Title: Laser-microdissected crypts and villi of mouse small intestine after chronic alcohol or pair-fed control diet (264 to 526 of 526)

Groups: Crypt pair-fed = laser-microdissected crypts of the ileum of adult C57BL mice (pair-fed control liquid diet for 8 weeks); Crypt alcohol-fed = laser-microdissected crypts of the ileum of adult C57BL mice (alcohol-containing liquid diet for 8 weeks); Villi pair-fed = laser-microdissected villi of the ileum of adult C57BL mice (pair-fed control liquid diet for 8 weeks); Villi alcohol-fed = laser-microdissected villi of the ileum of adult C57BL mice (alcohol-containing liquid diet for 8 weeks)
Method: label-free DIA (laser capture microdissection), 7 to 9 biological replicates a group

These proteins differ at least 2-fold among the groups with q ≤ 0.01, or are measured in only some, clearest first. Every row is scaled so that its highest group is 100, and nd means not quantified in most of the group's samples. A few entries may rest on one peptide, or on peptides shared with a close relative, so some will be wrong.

symbol,protein name,Crypt pair-fed,Crypt alcohol-fed,Villi pair-fed,Villi alcohol-fed
Mybbp1a,Myb-binding protein 1A,100,79,36,31
Dock5,Dedicator of cytokinesis protein 5,38,39,98,100
Mtrex,Exosome RNA helicase MTR4,100,94,41,51
Nap1l1,Nucleosome assembly protein 1-like 1,81,100,42,43
Gvin1,Interferon-induced very large GTPase 1,100,65,49,38
Cyp2c55,Cytochrome P450 2C55,nd,20,27,100
Sptlc2,Serine palmitoyltransferase 2,51,47,100,94
Trim23,E3 ubiquitin-protein ligase TRIM23,34,39,65,100
Nop56,Nucleolar protein 56,99,100,46,47
Kiaa0319l,Dyslexia-associated protein KIAA0319-like protein,43,54,81,100
Ncam1,Neural cell adhesion molecule 1,100,98,50,45
Slc26a3,Chloride anion exchanger,43,39,72,100
Tmem19,Transmembrane protein 19,31,40,94,100
Abcd1,ATP-binding cassette sub-family D member 1,39,42,79,100
Baz1b,Tyrosine-protein kinase BAZ1B,97,100,49,50
Soat1,Sterol O-acyltransferase 1,100,84,36,38
Mgst3,"Glutathione S-transferase 3, mitochondrial",36,36,64,100
Tchp,Trichoplein keratin filament-binding protein,23,34,83,100
Aoc1,Diamine oxidase [copper-containing],32,44,88,100
Faah,Fatty-acid amide hydrolase 1,43,53,64,100
Wls,Protein wntless homolog,100,81,51,42
Cluh,Clustered mitochondria protein homolog,100,84,43,40
Coq8a,"Atypical kinase COQ8A, mitochondrial",81,100,46,50
Npc1l1,NPC1-like intracellular cholesterol transporter 1,32,23,65,100
Cideb,Lipid transferase CIDEB,37,49,89,100
Cdc23,Cell division cycle protein 23 homolog,100,70,41,44
Fbln5,Fibulin-5,95,100,nd,22
Gpat4,Glycerol-3-phosphate acyltransferase 4,38,57,100,94
Nucb2,Nucleobindin-2,100,65,25,27
Myo18a,Unconventional myosin-XVIIIa,49,51,100,86
Aldh1l1,Cytosolic 10-formyltetrahydrofolate dehydrogenase,36,42,89,100
L1cam,Neural cell adhesion molecule L1,100,94,51,39
Cab39l,Calcium-binding protein 39-like,37,67,91,100
Tagln,Transgelin,100,81,27,45
Ncapd2,Condensin complex subunit 1,100,85,41,54
Hsd17b11,Estradiol 17-beta-dehydrogenase 11,47,47,100,93
Rab19,Ras-related protein Rab-19,41,34,100,83
Ddx18,ATP-dependent RNA helicase DDX18,100,88,49,39
Zzef1,Zinc finger ZZ-type and EF-hand domain-containing protein 1,48,70,98,100
Cd99,CD99 antigen,100,64,41,38
Fus,RNA-binding protein FUS,100,81,49,44
Adck5,Uncharacterized aarF domain-containing protein kinase 5,48,45,85,100
Ddb1,DNA damage-binding protein 1,99,100,40,53
Fam3c,Protein FAM3C,53,47,100,83
Abhd12,Lysophosphatidylserine lipase ABHD12,42,37,88,100
Zg16,Zymogen granule membrane protein 16,24,25,57,100
Vps8,Vacuolar protein sorting-associated protein 8 homolog,25,nd,100,89
Slc3a2,Amino acid transporter heavy chain SLC3A2,40,51,100,95
Gng12,Guanine nucleotide-binding protein G(I)/G(S)/G(O) subunit gamma-12,40,33,82,100
Cat,Catalase,31,100,43,89
Cbx5,Chromobox protein homolog 5,100,88,44,48
Yy1,Transcriptional repressor protein YY1,100,82,49,36
Bub3,Mitotic checkpoint protein BUB3,100,83,25,66
Erlin1,Erlin-1,48,50,100,88
Pds5a,Sister chromatid cohesion protein PDS5 homolog A,100,93,49,56
Cmpk1,UMP-CMP kinase,44,35,100,67
Lactb,"Serine beta-lactamase-like protein LACTB, mitochondrial",36,42,67,100
Dhx15,ATP-dependent RNA helicase DHX15,100,86,48,49
Sting1,Stimulator of interferon genes protein,100,70,56,43
Slc25a22,Mitochondrial glutamate carrier 1,39,41,100,93
Ergic1,Endoplasmic reticulum-Golgi intermediate compartment protein 1,100,79,50,47
Spint1,Kunitz-type protease inhibitor 1,46,58,100,98
Tm7sf2,Delta(14)-sterol reductase TM7SF2,31,nd,81,100
Hsd17b4,Peroxisomal multifunctional enzyme type 2,39,61,62,100
Abcb10,"ATP-binding cassette sub-family B member 10, mitochondrial",49,53,100,93
Nasp,Nuclear autoantigenic sperm protein,100,80,42,32
Alox15,Polyunsaturated fatty acid lipoxygenase ALOX15,100,89,31,nd
Ehmt2,Histone-lysine N-methyltransferase EHMT2,100,79,nd,29
Col6a2,Collagen alpha-2(VI) chain,100,71,46,38
Ckmt1,"Creatine kinase U-type, mitochondrial",27,41,100,94
Pex16,Peroxisomal membrane protein PEX16,36,nd,81,100
Brox,BRO1 domain-containing protein BROX,32,35,100,59
Arf6,ADP-ribosylation factor 6,53,50,81,100
Trim28,Transcription intermediary factor 1-beta,100,97,41,43
Akap12,A-kinase anchor protein 12,100,91,42,27
Arg2,"Arginase-2, mitochondrial",nd,42,90,100
Las1l,Ribosomal biogenesis protein LAS1L,100,94,66,49
Ceacam20,Cell adhesion molecule CEACAM20,31,44,100,76
H2-D1,"H-2 class I histocompatibility antigen, D-B alpha chain",56,43,100,72
Suox,"Sulfite oxidase, mitochondrial",31,28,100,69
Card19,Caspase recruitment domain-containing protein 19,54,45,95,100
Sgpl1,Sphingosine-1-phosphate lyase 1,41,50,76,100
Pcm1,Pericentriolar material 1 protein,100,78,32,58
Sh3bgrl,Adapter Sh3bgrl,53,100,38,51
Rfc2,Replication factor C subunit 2,99,100,49,50
Atg9a,Autophagy-related protein 9A,28,49,76,100
Dpysl3,Dihydropyrimidinase-related protein 3,100,72,67,36
Pcna,Proliferating cell nuclear antigen,47,39,51,100
Rpl10l/Rpl10,Large ribosomal subunit protein uL16-like,100,82,37,45
Atp2b1,Plasma membrane calcium-transporting ATPase 1,49,47,97,100
Ankrd16,Ankyrin repeat domain-containing protein 16,37,36,64,100
Cyp2j6,Cytochrome P450 2J6,32,52,70,100
Cyba,Cytochrome b-245 light chain,100,61,64,38
Ano6,Anoctamin-6,39,47,51,100
Crip2,Cysteine-rich protein 2,100,83,55,40
Cyp2d11,Cytochrome P450 2D11,38,nd,59,100
Chdh,"Choline dehydrogenase, mitochondrial",41,47,87,100
H2bc21/H2bc26/H2bu2,Histone H2B type 2-E,85,100,33,43
Fam3b,Protein FAM3B,33,35,100,92
Slco2a1,Solute carrier organic anion transporter family member 2A1,40,38,78,100
Clcn4,H(+)/Cl(-) exchange transporter 4,58,41,100,77
Cab39,Calcium-binding protein 39,40,52,100,97
Pbrm1,Protein polybromo-1,88,100,43,42
Ube2l3,Ubiquitin-conjugating enzyme E2 L3,58,45,100,91
Ugt2b17,UDP-glucuronosyltransferase 2B17,40,53,51,100
Pmfbp1,Polyamine-modulated factor 1-binding protein 1,nd,45,82,100
H2-Eb1,"H-2 class II histocompatibility antigen, E-S beta chain",69,41,100,69
S100a10,Protein S100-A10,38,55,96,100
Smarca4,SWI/SNF-related matrix-associated actin-dependent regulator of chromatin subfamily A member 4,100,90,44,48
Lyz1,Lysozyme C-1,76,100,33,37
Cbr1,Carbonyl reductase [NADPH] 1,35,49,100,100
Sccpdh,Saccharopine dehydrogenase-like oxidoreductase,43,49,100,85
Sec23a,Protein transport protein Sec23A,62,44,100,95
Tmem45b,Transmembrane protein 45B,49,35,90,100
Pdlim7,PDZ and LIM domain protein 7,100,87,48,42
Pitpna,Phosphatidylinositol transfer protein alpha isoform,45,54,100,95
Eif5b,Eukaryotic translation initiation factor 5B,97,100,45,57
Sepsecs,O-phosphoseryl-tRNA(Sec) selenium transferase,46,52,87,100
Ola1,Obg-like ATPase 1,43,100,32,31
Entpd7,Ectonucleoside triphosphate diphosphohydrolase 7,41,nd,56,100
Flnc,Filamin-C,82,100,44,45
Myh11,Myosin-11,83,100,39,38
Gpd1l,Glycerol-3-phosphate dehydrogenase 1-like protein,34,38,81,100
Csrp1,Cysteine and glycine-rich protein 1,100,92,52,41
Champ1,Chromosome alignment-maintaining phosphoprotein 1,100,70,44,55
Tmem70,"Transmembrane protein 70, mitochondrial",94,100,40,44
Lama3,Laminin subunit alpha-3,39,57,100,88
Nsun2,RNA cytosine C(5)-methyltransferase NSUN2,100,87,57,46
Tap2,Antigen peptide transporter 2,81,45,100,70
Aldh1a1,Aldehyde dehydrogenase 1A1,40,50,77,100
Pkp1,Plakophilin-1,100,94,45,34
Lpgat1,Acyl-CoA:lysophosphatidylglycerol acyltransferase 1,46,47,84,100
Aadac,Arylacetamide deacetylase,32,91,39,100
Exosc9,Exosome complex component RRP45,74,100,nd,41
Mki67,Proliferation marker protein Ki-67,100,86,53,39
Elapor1,Endosome/lysosome-associated apoptosis and autophagy regulator 1,100,84,47,49
Scp2,Sterol carrier protein 2,37,38,83,100
Nfia,Nuclear factor 1 A-type,99,100,47,47
Hectd3,E3 ubiquitin-protein ligase HECTD3,43,53,93,100
Huwe1,E3 ubiquitin-protein ligase HUWE1,100,91,49,62
Ints11,Integrator complex subunit 11,100,80,45,54
Ap2b1,AP-2 complex subunit beta,47,55,78,100
Slc7a5,Large neutral amino acids transporter small subunit 1,100,81,40,45
Amn,Protein amnionless,49,53,84,100
Pelp1,"Proline-, glutamic acid- and leucine-rich protein 1",100,75,47,51
Dhrs1,Dehydrogenase/reductase SDR family member 1,47,62,82,100
Tfrc,Transferrin receptor protein 1,100,85,73,46
Rad21,Double-strand-break repair protein rad21 homolog,100,96,46,58
B4galt4,"Beta-1,4-galactosyltransferase 4",43,nd,100,91
Fhl1,Four and a half LIM domains protein 1,100,64,41,33
Cpsf3,Cleavage and polyadenylation specificity factor subunit 3,100,78,47,52
Galnt1,Polypeptide N-acetylgalactosaminyltransferase 1,55,48,100,81
Smurf1,E3 ubiquitin-protein ligase SMURF1,95,100,50,61
Mcm2,DNA replication licensing factor MCM2,100,98,52,46
Tmed3,Transmembrane emp24 domain-containing protein 3,100,73,47,35
Casp1,Caspase-1,56,43,100,67
Plp2,Proteolipid protein 2,100,97,46,35
H2-Aa,"H-2 class II histocompatibility antigen, A-B alpha chain",50,34,100,76
Nvl,Nuclear valosin-containing protein-like,100,76,56,45
B4galt1,"Beta-1,4-galactosyltransferase 1",100,65,39,42
Slc66a3,Solute carrier family 66 member 3,50,45,100,85
Rps15a,Small ribosomal subunit protein uS8,94,100,49,80
Sacm1l,Phosphatidylinositol-3-phosphatase SAC1,49,46,91,100
Pals2,Protein PALS2,100,91,45,52
Chd4,Chromodomain-helicase-DNA-binding protein 4,93,100,38,46
Gpr108,Protein GPR108,100,97,67,39
Cldn7,Claudin-7,43,39,85,100
Ptgis,Prostacyclin synthase,100,89,nd,38
B4galt5,"Beta-1,4-galactosyltransferase 5",100,60,40,39
Mrto4,mRNA turnover protein 4 homolog,100,69,nd,34
Gtf2a1,Transcription initiation factor IIA subunit 1,86,100,64,40
Scin,Scinderin,48,42,100,91
Lap3,Cytosol aminopeptidase,43,40,99,100
Ddx47,Probable ATP-dependent RNA helicase DDX47,100,83,nd,41
Ptp4a1,Protein tyrosine phosphatase type IVA 1,45,64,75,100
Smtn,Smoothelin,96,100,53,49
Ndc1,Nucleoporin NDC1,100,85,72,46
Supt5h,Transcription elongation factor SPT5,83,100,49,64
Parp9,Protein mono-ADP-ribosyltransferase PARP9,50,46,100,92
Rnh1,Ribonuclease inhibitor,56,43,100,61
Abcb6,ATP-binding cassette sub-family B member 6,45,58,100,88
Ca4,Carbonic anhydrase 4,50,84,100,91
Parp12,Protein mono-ADP-ribosyltransferase PARP12,51,46,100,85
Atp7a,Copper-transporting ATPase 1,42,45,100,81
Gpd1,"Glycerol-3-phosphate dehydrogenase [NAD(+)], cytoplasmic",nd,41,84,100
Cyp51a1,Lanosterol 14-alpha demethylase,40,43,100,79
Arf5,ADP-ribosylation factor 5,47,54,82,100
Rab3c,Ras-related protein Rab-3C,100,77,41,60
Rnf20,E3 ubiquitin-protein ligase BRE1A,90,100,49,58
Tgm2,Protein-glutamine gamma-glutamyltransferase 2,100,93,43,54
Pacsin2,Protein kinase C and casein kinase substrate in neurons protein 2,43,64,72,100
Ppp1r1b,Protein phosphatase 1 regulatory subunit 1B,100,81,78,40
Acaa1a,"3-ketoacyl-CoA thiolase A, peroxisomal",42,38,80,100
Cert1,Ceramide transfer protein,70,100,44,68
Rbm27,RNA-binding protein 27,45,57,100,81
Sult1b1,Sulfotransferase 1B1,nd,42,100,85
Cd44,CD44 antigen,100,71,49,38
Lss,Lanosterol synthase,44,46,74,100
Ndufs3,"NADH dehydrogenase [ubiquinone] iron-sulfur protein 3, mitochondrial",44,65,58,100
Sdc4,Syndecan-4,100,89,51,45
G3bp1,Ras GTPase-activating protein-binding protein 1,73,100,45,55
Nhp2,H/ACA ribonucleoprotein complex subunit 2,100,98,45,53
Ddx3x,ATP-dependent RNA helicase DDX3X,79,100,40,66
Sar1b,Small COPII coat GTPase SAR1B,43,61,81,100
Rps27,Small ribosomal subunit protein eS27,100,72,53,48
Acbd5,Acyl-CoA-binding domain-containing protein 5,55,44,88,100
Efnb1,Ephrin-B1,46,50,100,82
Itih3,Inter-alpha-trypsin inhibitor heavy chain H3,100,61,39,nd
Smarcc1,SWI/SNF complex subunit SMARCC1,100,95,65,43
Dnm3,Dynamin-3,49,59,83,100
Coro2a,Coronin-2A,47,53,96,100
Frg1,Protein FRG1,86,100,43,nd
Hdac4,Histone deacetylase 4,80,100,42,51
Akap7,A-kinase anchor protein 7 isoform alpha,43,59,100,83
Igtp,Immunity-related GTPase family M protein 3,88,41,100,41
Flna,Filamin-A,100,95,43,43
Gsto1,Glutathione S-transferase omega-1,46,49,100,79
Cox7c,"Cytochrome c oxidase subunit 7C, mitochondrial",46,48,77,100
Aoc3,Amine oxidase [copper-containing] 3,100,75,52,44
Nup50,Nuclear pore complex protein Nup50,100,80,43,50
Pfn1,Profilin-1,61,44,100,61
Mrps31,Small ribosomal subunit protein mS31,100,82,nd,48
Stk25,Serine/threonine-protein kinase 25,48,58,86,100
H2az1/H2az2,Histone H2A.Z,97,100,47,59
Dnm2,Dynamin-2,48,60,98,100
Ephx2,Bifunctional epoxide hydrolase 2,48,43,74,100
Thop1,Thimet oligopeptidase,100,89,52,43
Hmgcr,3-hydroxy-3-methylglutaryl-coenzyme A reductase,51,43,100,91
Serbp1,SERPINE1 mRNA-binding protein 1,88,100,46,51
Thrap3,Thyroid hormone receptor-associated protein 3,95,100,44,66
Tubb3,Tubulin beta-3 chain,67,48,100,82
Tor1aip2,Torsin-1A-interacting protein 2,43,56,88,100
Xrcc5,X-ray repair cross-complementing protein 5,100,98,45,48
Ptges,Prostaglandin E synthase,51,50,100,71
Dgka,Diacylglycerol kinase alpha,45,50,100,100
C5ar1,C5a anaphylatoxin chemotactic receptor 1,46,50,100,84
Pds5b,Sister chromatid cohesion protein PDS5 homolog B,100,86,49,54
Jchain,Immunoglobulin J chain,73,71,100,48
Dnajc1,DnaJ homolog subfamily C member 1,100,95,47,56
Nat8,N-acetyltransferase 8,nd,nd,54,100
Kdelr3,ER lumen protein-retaining receptor 3,72,45,89,100
Uqcc4,Ubiquinol-cytochrome c reductase complex assembly factor 4,100,85,63,47
Sfpq,"Splicing factor, proline- and glutamine-rich",86,100,48,71
Sec11c,Signal peptidase complex catalytic subunit SEC11C,100,72,56,48
Serhl,Serine hydrolase-like protein,49,50,72,100
Ap2a2,AP-2 complex subunit alpha-2,49,56,86,100
H2-T23,"H-2 class I histocompatibility antigen, D-37 alpha chain",48,61,100,87
Smu1,WD40 repeat-containing protein SMU1,92,100,49,57
Vrk1,Serine/threonine-protein kinase VRK1,56,100,nd,49
Rbbp4,Histone-binding protein RBBP4,86,100,60,49
Slc44a1,Choline transporter-like protein 1,59,50,100,100
Lrrc19,Leucine-rich repeat-containing protein 19,nd,49,86,100
Asah2,Neutral ceramidase,nd,nd,49,100
Cyp3a25,Cytochrome P450 3A25,nd,nd,64,100
Mme,Neprilysin,nd,nd,73,100
Nos2,"Nitric oxide synthase, inducible",nd,nd,100,61
Nat8f5,Probable N-acetyltransferase family 8 member 5,nd,nd,76,100
Vnn1,Pantetheinase,nd,nd,87,100
Cyp27a1,"Sterol 26-hydroxylase, mitochondrial",nd,nd,88,100
Ifit1,Antiviral innate immune response effector IFIT1,nd,nd,90,100
Slc13a2,Solute carrier family 13 member 2,nd,nd,97,100
Slc25a45,Solute carrier family 25 member 45,nd,nd,nd,100
Cyp3a11,Cytochrome P450 3A11,nd,nd,nd,100